## Mouse striatum and ventral midbrain slices, frozen at once or after APEX2 labeling conditions (rows 1–153 of 922)

Coronal brain slices from adult mice were split into lateral halves. One half was frozen immediately and the other was held for an hour in artificial cerebrospinal fluid with biotin-phenol, then exposed briefly to hydrogen peroxide before freezing. This mimics the conditions used for APEX2 proximity labeling. Bulk tissue proteins from striatum and ventral midbrain were then measured, to check whether the labeling procedure alters the tissue proteome.

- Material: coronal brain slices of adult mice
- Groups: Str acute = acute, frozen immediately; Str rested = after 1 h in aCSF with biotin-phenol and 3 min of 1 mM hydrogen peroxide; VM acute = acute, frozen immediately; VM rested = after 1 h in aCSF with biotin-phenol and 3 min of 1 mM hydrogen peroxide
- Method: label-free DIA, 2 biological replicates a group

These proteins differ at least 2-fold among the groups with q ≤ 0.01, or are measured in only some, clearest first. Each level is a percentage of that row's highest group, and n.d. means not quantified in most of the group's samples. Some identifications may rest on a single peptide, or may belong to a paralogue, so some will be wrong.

- Gpr88 (G protein-coupled receptor 88) | Str acute = 100, Str rested = 82, VM acute = <1, VM rested = <1
- Akap5 (A-kinase anchor protein 5) | Str acute = 100, Str rested = 82, VM acute = 4, VM rested = 3
- Icam5 (Intercellular adhesion molecule 5) | Str acute = 100, Str rested = 98, VM acute = 2, VM rested = 2
- Kcnj4 (Inward rectifier potassium channel 4) | Str acute = 100, Str rested = 67, VM acute = 2, VM rested = <1
- Glra1 (Glycine receptor subunit alpha-1) | Str acute = 4, Str rested = 3, VM acute = 85, VM rested = 100
- Chrm1 (Muscarinic acetylcholine receptor M1) | Str acute = 96, Str rested = 100, VM acute = 5, VM rested = 5
- Tac3 (Tachykinin-3) | Str acute = 2, Str rested = 2, VM acute = 100, VM rested = 46
- Ccsap (Centriole, cilia and spindle-associated protein) | Str acute = 100, Str rested = 97, VM acute = 7, VM rested = 14
- Gpr151 (G-protein coupled receptor 151 protein) | Str acute = 2, Str rested = 3, VM acute = 100, VM rested = 48
- Pvalb (Parvalbumin alpha) | Str acute = 8, Str rested = 6, VM acute = 100, VM rested = 51
- Glrb (Glycine receptor subunit beta) | Str acute = 14, Str rested = 5, VM acute = 100, VM rested = 90
- Chrm4 (Muscarinic acetylcholine receptor M4) | Str acute = 83, Str rested = 100, VM acute = 5, VM rested = 5
- Rgs8 (Regulator of G-protein signaling 8) | Str acute = 100, Str rested = 88, VM acute = 6, VM rested = 5
- Slc6a5 (Sodium- and chloride-dependent glycine transporter 2) | Str acute = 18, Str rested = <1, VM acute = 100, VM rested = 87
- Synpo (Synaptopodin) | Str acute = 100, Str rested = 86, VM acute = 5, VM rested = 9
- Cnih2 (Protein cornichon homolog 2) | Str acute = 79, Str rested = 100, VM acute = 7, VM rested = 18
- Kcnip2 (A-type potassium channel modulatory protein KCNIP2) | Str acute = 89, Str rested = 100, VM acute = 9, VM rested = 7
- Bgn (Biglycan) | Str acute = 5, Str rested = 4, VM acute = 64, VM rested = 100
- Col1a2 (Collagen alpha-2(I) chain) | Str acute = 9, Str rested = 6, VM acute = 86, VM rested = 100
- Ankrd63 (Ankyrin repeat domain-containing protein 63) | Str acute = 100, Str rested = 91, VM acute = 9, VM rested = 8
- Gng8 (Guanine nucleotide-binding protein G(I)/G(S)/G(O) subunit gamma-8) | Str acute = 5, Str rested = 5, VM acute = 100, VM rested = 70
- Lmod1 (Leiomodin-1) | Str acute = 8, Str rested = 5, VM acute = 88, VM rested = 100
- Rasd2 (GTP-binding protein Rhes) | Str acute = 100, Str rested = 79, VM acute = 2, VM rested = 4
- Syngap1 (Ras/Rap GTPase-activating protein SynGAP) | Str acute = 100, Str rested = 75, VM acute = 10, VM rested = 9
- Shank3 (SH3 and multiple ankyrin repeat domains protein 3) | Str acute = 100, Str rested = 72, VM acute = 8, VM rested = 8
- Anks1b (Ankyrin repeat and sterile alpha motif domain-containing protein 1B) | Str acute = 100, Str rested = 79, VM acute = 12, VM rested = 10
- Gfap (Glial fibrillary acidic protein) | Str acute = 7, Str rested = 9, VM acute = 100, VM rested = 78
- Lzts3 (Leucine zipper putative tumor suppressor 3) | Str acute = 100, Str rested = 60, VM acute = 11, VM rested = 7
- Znf365 (Protein ZNF365) | Str acute = 91, Str rested = 100, VM acute = 7, VM rested = 13
- Patj (InaD-like protein) | Str acute = 44, Str rested = 7, VM acute = 100, VM rested = 88
- Kcnc3 (Voltage-gated potassium channel KCNC3) | Str acute = 9, Str rested = 13, VM acute = 87, VM rested = 100
- Ptgis (Prostacyclin synthase) | Str acute = 7, Str rested = 6, VM acute = 61, VM rested = 100
- Psd (PH and SEC7 domain-containing protein 1) | Str acute = 100, Str rested = 84, VM acute = 11, VM rested = 11
- Cd38 (ADP-ribosyl cyclase/cyclic ADP-ribose hydrolase 1) | Str acute = 11, Str rested = 15, VM acute = 94, VM rested = 100
- Gabra4 (Gamma-aminobutyric acid receptor subunit alpha-4) | Str acute = 100, Str rested = 83, VM acute = 10, VM rested = 7
- Slc17a7 (Vesicular glutamate transporter 1) | Str acute = 90, Str rested = 100, VM acute = 12, VM rested = 12
- Ngef (Ephexin-1) | Str acute = 100, Str rested = 86, VM acute = 13, VM rested = 13
- Tagln (Transgelin) | Str acute = 8, Str rested = 11, VM acute = 88, VM rested = 100
- Cacng3 (Voltage-dependent calcium channel gamma-3 subunit) | Str acute = 100, Str rested = 89, VM acute = 13, VM rested = 13
- Spata2l (Spermatogenesis-associated protein 2-like protein) | Str acute = 100, Str rested = 84, VM acute = 13, VM rested = 13
- Syt2 (Synaptotagmin-2) | Str acute = 13, Str rested = 16, VM acute = 92, VM rested = 100
- Itpka (Inositol-trisphosphate 3-kinase A) | Str acute = 100, Str rested = 94, VM acute = 13, VM rested = 14
- Cic (Protein capicua homolog) | Str acute = 100, Str rested = 72, VM acute = 18, VM rested = 10
- Gsg1l (Germ cell-specific gene 1-like protein) | Str acute = 100, Str rested = 92, VM acute = 8, VM rested = 7
- Neto1 (Neuropilin and tolloid-like protein 1) | Str acute = 100, Str rested = 94, VM acute = 19, VM rested = 12
- Lrrc7 (Leucine-rich repeat-containing protein 7) | Str acute = 100, Str rested = 80, VM acute = 10, VM rested = 10
- Plin4 (Perilipin-4) | Str acute = 11, Str rested = 15, VM acute = 100, VM rested = 74
- Gnal (Guanine nucleotide-binding protein G(olf) subunit alpha) | Str acute = 99, Str rested = 100, VM acute = 16, VM rested = 13
- Col2a1 (Collagen alpha-1(II) chain) | Str acute = 12, Str rested = 9, VM acute = 89, VM rested = 100
- Gprin3 (G protein-regulated inducer of neurite outgrowth 3) | Str acute = 100, Str rested = 74, VM acute = 15, VM rested = 12
- Svs3a (Seminal vesicle secretory protein 3A) | Str acute = 11, Str rested = 57, VM acute = 19, VM rested = 100
- Camkv (CaM kinase-like vesicle-associated protein) | Str acute = 100, Str rested = 93, VM acute = 16, VM rested = 17
- Homer1 (Homer protein homolog 1) | Str acute = 100, Str rested = 89, VM acute = 17, VM rested = 17
- Kcnb1 (Potassium voltage-gated channel subfamily B member 1) | Str acute = 100, Str rested = 56, VM acute = 7, VM rested = 21
- Rgs9 (Regulator of G-protein signaling 9) | Str acute = 100, Str rested = 97, VM acute = 15, VM rested = 18
- Slc30a3 (Probable proton-coupled zinc antiporter SLC30A3) | Str acute = 92, Str rested = 100, VM acute = 15, VM rested = 15
- Fn1 (Fibronectin) | Str acute = 30, Str rested = 11, VM acute = 100, VM rested = 97
- Gldc (Glycine dehydrogenase (decarboxylating), mitochondrial) | Str acute = 99, Str rested = 100, VM acute = 12, VM rested = 19
- Prr7 (Proline-rich protein 7) | Str acute = 100, Str rested = 66, VM acute = 6, VM rested = 6
- Cyld (Ubiquitin carboxyl-terminal hydrolase CYLD) | Str acute = 100, Str rested = 81, VM acute = 15, VM rested = 16
- Shisa7 (Protein shisa-7) | Str acute = 100, Str rested = 73, VM acute = 17, VM rested = 14
- Pdlim7 (PDZ and LIM domain protein 7) | Str acute = 16, Str rested = 12, VM acute = 77, VM rested = 100
- Celf2 (CUGBP Elav-like family member 2) | Str acute = 100, Str rested = 82, VM acute = 18, VM rested = 16
- Slc6a11 (Sodium- and chloride-dependent GABA transporter 3) | Str acute = 18, Str rested = 21, VM acute = 91, VM rested = 100
- Col6a2 (Collagen alpha-2(VI) chain) | Str acute = 9, Str rested = 6, VM acute = 80, VM rested = 100
- Myl4 (Myosin light chain 4) | Str acute = 100, Str rested = 100, VM acute = 16, VM rested = 13
- Slc6a9 (Sodium- and chloride-dependent glycine transporter 1) | Str acute = 18, Str rested = 22, VM acute = 98, VM rested = 100
- Npy (Pro-neuropeptide Y) | Str acute = 100, Str rested = 97, VM acute = 8, VM rested = 11
- Yjefn3 (YjeF N-terminal domain-containing protein 3) | Str acute = 4, Str rested = 14, VM acute = 100, VM rested = 30
- Grm5 (Metabotropic glutamate receptor 5) | Str acute = 79, Str rested = 100, VM acute = 15, VM rested = 28
- Kcnc2 (Voltage-gated potassium channel KCNC2) | Str acute = 18, Str rested = 20, VM acute = 100, VM rested = 85
- Plppr4 (Phospholipid phosphatase-related protein type 4) | Str acute = 100, Str rested = 86, VM acute = 25, VM rested = 19
- Mlf2 (Myeloid leukemia factor 2) | Str acute = 96, Str rested = 100, VM acute = 20, VM rested = 23
- Arhgap33 (Rho GTPase-activating protein 33) | Str acute = 100, Str rested = 69, VM acute = 13, VM rested = 18
- Prrt1 (Proline-rich transmembrane protein 1) | Str acute = 100, Str rested = 77, VM acute = 21, VM rested = 20
- Sez6 (Seizure protein 6) | Str acute = 100, Str rested = 88, VM acute = 15, VM rested = 12
- Olfm1 (Noelin) | Str acute = 100, Str rested = 96, VM acute = 23, VM rested = 21
- Lrig1 (Leucine-rich repeats and immunoglobulin-like domains protein 1) | Str acute = 12, Str rested = 13, VM acute = 84, VM rested = 100
- Col1a1 (Collagen alpha-1(I) chain) | Str acute = 16, Str rested = 11, VM acute = 100, VM rested = 95
- Gjc2 (Gap junction gamma-2 protein) | Str acute = 19, Str rested = 21, VM acute = 99, VM rested = 100
- Nefh (Neurofilament heavy polypeptide) | Str acute = 21, Str rested = 24, VM acute = 100, VM rested = 97
- Vamp1 (Vesicle-associated membrane protein 1) | Str acute = 19, Str rested = 22, VM acute = 92, VM rested = 100
- Lsm14b (Protein LSM14 homolog B) | Str acute = 100, Str rested = 64, VM acute = 40, VM rested = 19
- Kcnab3 (Voltage-gated potassium channel subunit beta-3) | Str acute = 17, Str rested = 22, VM acute = 100, VM rested = 98
- Myo1b (Unconventional myosin-Ib) | Str acute = 100, Str rested = 97, VM acute = 20, VM rested = 20
- Gab1 (GRB2-associated-binding protein 1) | Str acute = 100, Str rested = 16, VM acute = 79, VM rested = 100
- Igsf11 (Immunoglobulin superfamily member 11) | Str acute = 100, Str rested = 52, VM acute = 68, VM rested = 18
- Lgi3 (Leucine-rich repeat LGI family member 3) | Str acute = 19, Str rested = 22, VM acute = 91, VM rested = 100
- Sparc (SPARC) | Str acute = 20, Str rested = 23, VM acute = 100, VM rested = 84
- Serpina1a/Serpina1b/Serpina1c (Alpha-1-antitrypsin 1-1) | Str acute = 100, Str rested = 35, VM acute = 80, VM rested = 16
- Dlgap3 (Disks large-associated protein 3) | Str acute = 100, Str rested = 71, VM acute = 15, VM rested = 14
- Jph3 (Junctophilin-3) | Str acute = 100, Str rested = 67, VM acute = 17, VM rested = 13
- Cbr2 (Carbonyl reductase [NADPH] 2) | Str acute = 13, Str rested = 11, VM acute = 83, VM rested = 100
- Flrt3 (Leucine-rich repeat transmembrane protein FLRT3) | Str acute = 100, Str rested = 71, VM acute = 30, VM rested = 19
- Gjb1 (Gap junction beta-1 protein) | Str acute = 20, Str rested = 22, VM acute = 84, VM rested = 100
- Pdlim3 (PDZ and LIM domain protein 3) | Str acute = 19, Str rested = 13, VM acute = 88, VM rested = 100
- C1ql3 (Complement C1q-like protein 3) | Str acute = 94, Str rested = 100, VM acute = 15, VM rested = 21
- Slc10a4 (Sodium/bile acid cotransporter 4) | Str acute = 94, Str rested = 100, VM acute = 19, VM rested = 16
- Alb (Albumin) | Str acute = 100, Str rested = 19, VM acute = 72, VM rested = 15
- Fbln5 (Fibulin-5) | Str acute = 12, Str rested = 12, VM acute = 65, VM rested = 100
- Asic4 (Acid-sensing ion channel 4) | Str acute = 100, Str rested = 97, VM acute = 18, VM rested = 14
- Arsg (Arylsulfatase G) | Str acute = 21, Str rested = 27, VM acute = 89, VM rested = 100
- Cacng4 (Voltage-dependent calcium channel gamma-4 subunit) | Str acute = 100, Str rested = 77, VM acute = 34, VM rested = 19
- Me3 (NADP-dependent malic enzyme, mitochondrial) | Str acute = 83, Str rested = 100, VM acute = 22, VM rested = 49
- Evi2a (Protein EVI2A) | Str acute = 40, Str rested = 17, VM acute = 100, VM rested = 42
- Sparcl1 (SPARC-like protein 1) | Str acute = 33, Str rested = 24, VM acute = 100, VM rested = 64
- Pla2g7 (Platelet-activating factor acetylhydrolase) | Str acute = 40, Str rested = 23, VM acute = 100, VM rested = 71
- Krit1 (Krev interaction trapped protein 1) | Str acute = 100, Str rested = 81, VM acute = 20, VM rested = 21
- Dgkb (Diacylglycerol kinase beta) | Str acute = 100, Str rested = 97, VM acute = 22, VM rested = 26
- Ptprr (Receptor-type tyrosine-protein phosphatase R) | Str acute = 100, Str rested = 87, VM acute = 31, VM rested = 20
- Esyt1 (Extended synaptotagmin-1) | Str acute = 23, Str rested = 25, VM acute = 89, VM rested = 100
- Dlgap2 (Disks large-associated protein 2) | Str acute = 100, Str rested = 85, VM acute = 19, VM rested = 49
- Mylk (Myosin light chain kinase, smooth muscle) | Str acute = 21, Str rested = 22, VM acute = 100, VM rested = 96
- Lrrtm4 (Leucine-rich repeat transmembrane neuronal protein 4) | Str acute = 96, Str rested = 100, VM acute = 21, VM rested = 18
- Apod (Apolipoprotein D) | Str acute = 24, Str rested = 19, VM acute = 100, VM rested = 79
- Sowaha (Ankyrin repeat domain-containing protein SOWAHA) | Str acute = 100, Str rested = 79, VM acute = 38, VM rested = 6
- Pmch (Pro-MCH) | Str acute = 25, Str rested = 25, VM acute = 100, VM rested = 90
- Nefl (Neurofilament light polypeptide) | Str acute = 25, Str rested = 31, VM acute = 90, VM rested = 100
- Strip2 (Striatin-interacting proteins 2) | Str acute = 97, Str rested = 100, VM acute = 25, VM rested = 26
- Heph (Hephaestin) | Str acute = 23, Str rested = 24, VM acute = 100, VM rested = 100
- Nipal4 (Magnesium transporter NIPA4) | Str acute = 24, Str rested = 32, VM acute = 97, VM rested = 100
- Adgrb3 (Adhesion G protein-coupled receptor B3) | Str acute = 100, Str rested = 78, VM acute = 20, VM rested = 22
- Syt17 (Synaptotagmin-17) | Str acute = 100, Str rested = 99, VM acute = 26, VM rested = 21
- S100b (Protein S100-B) | Str acute = 26, Str rested = 28, VM acute = 100, VM rested = 89
- Plppr2 (Phospholipid phosphatase-related protein type 2) | Str acute = 89, Str rested = 100, VM acute = 22, VM rested = 29
- Prkar2b (cAMP-dependent protein kinase type II-beta regulatory subunit) | Str acute = 100, Str rested = 90, VM acute = 29, VM rested = 27
- Slc17a8 (Vesicular glutamate transporter 3) | Str acute = 100, Str rested = 98, VM acute = 28, VM rested = 18
- Col18a1 (Collagen alpha-1(XVIII) chain) | Str acute = 33, Str rested = 20, VM acute = 94, VM rested = 100
- Jph1 (Junctophilin-1) | Str acute = 100, Str rested = 100, VM acute = 16, VM rested = 17
- Lrrc4c (Leucine-rich repeat-containing protein 4C) | Str acute = 100, Str rested = 99, VM acute = 22, VM rested = 27
- Dusp15 (Dual specificity protein phosphatase 15) | Str acute = 23, Str rested = 26, VM acute = 76, VM rested = 100
- Kcnip3 (Calsenilin) | Str acute = 25, Str rested = 31, VM acute = 93, VM rested = 100
- Hapln2 (Hyaluronan and proteoglycan link protein 2) | Str acute = 23, Str rested = 29, VM acute = 69, VM rested = 100
- Mef2d (Myocyte-specific enhancer factor 2D) | Str acute = 100, Str rested = 65, VM acute = 23, VM rested = 16
- Mag (Myelin-associated glycoprotein) | Str acute = 25, Str rested = 31, VM acute = 79, VM rested = 100
- Necab1 (N-terminal EF-hand calcium-binding protein 1) | Str acute = 100, Str rested = 89, VM acute = 22, VM rested = 20
- Plxnc1 (Plexin-C1) | Str acute = 100, Str rested = 97, VM acute = 28, VM rested = 28
- Flnc (Filamin-C) | Str acute = 21, Str rested = 27, VM acute = 69, VM rested = 100
- Grm2 (Metabotropic glutamate receptor 2) | Str acute = 91, Str rested = 100, VM acute = 25, VM rested = 25
- Gjb6 (Gap junction beta-6 protein) | Str acute = 21, Str rested = 25, VM acute = 100, VM rested = 96
- Enpp1 (Ectonucleotide pyrophosphatase/phosphodiesterase family member 1) | Str acute = 21, Str rested = 30, VM acute = 73, VM rested = 100
- Slc18a2 (Synaptic vesicular amine transporter) | Str acute = 94, Str rested = 100, VM acute = 22, VM rested = 20
- Cspg5 (Chondroitin sulfate proteoglycan 5) | Str acute = 100, Str rested = 34, VM acute = 41, VM rested = 15
- Gabra2 (Gamma-aminobutyric acid receptor subunit alpha-2) | Str acute = 94, Str rested = 100, VM acute = 11, VM rested = 22
- Josd2 (Josephin-2) | Str acute = 21, Str rested = 31, VM acute = 99, VM rested = 100
- Ryr3 (Ryanodine receptor 3) | Str acute = 74, Str rested = 77, VM acute = 13, VM rested = 100
- Nrn1 (Neuritin) | Str acute = 93, Str rested = 100, VM acute = 27, VM rested = 26
- Mctp1 (Multiple C2 and transmembrane domain-containing protein 1) | Str acute = 91, Str rested = 100, VM acute = 24, VM rested = 29
- Kcnc1 (Voltage-gated potassium channel KCNC1) | Str acute = 27, Str rested = 27, VM acute = 100, VM rested = 95
- Stx1a (Syntaxin-1A) | Str acute = 91, Str rested = 100, VM acute = 25, VM rested = 29
- Slc14a1 (Urea transporter 1) | Str acute = 25, Str rested = 33, VM acute = 100, VM rested = 93
- Kit (Mast/stem cell growth factor receptor Kit) | Str acute = 91, Str rested = 100, VM acute = 62, VM rested = 22
- Nhsl2 (NHS-like protein 2) | Str acute = 100, Str rested = 70, VM acute = 36, VM rested = 24

Striatal projection-neuron proteins such as Gpr88, Rhes (Rasd2) and the M4 and M1 muscarinic receptors are strongest in the two striatum groups and near zero in ventral midbrain. Glycine receptor subunits, the glycine transporter GlyT2, Gfap and parvalbumin are strongest in ventral midbrain. Collagen I, biglycan and leiomodin-1 are also higher in ventral midbrain, probably because these midbrain slices include meninges and large vessels at the ventral brain surface. In each region, the acute and rested groups mostly track each other.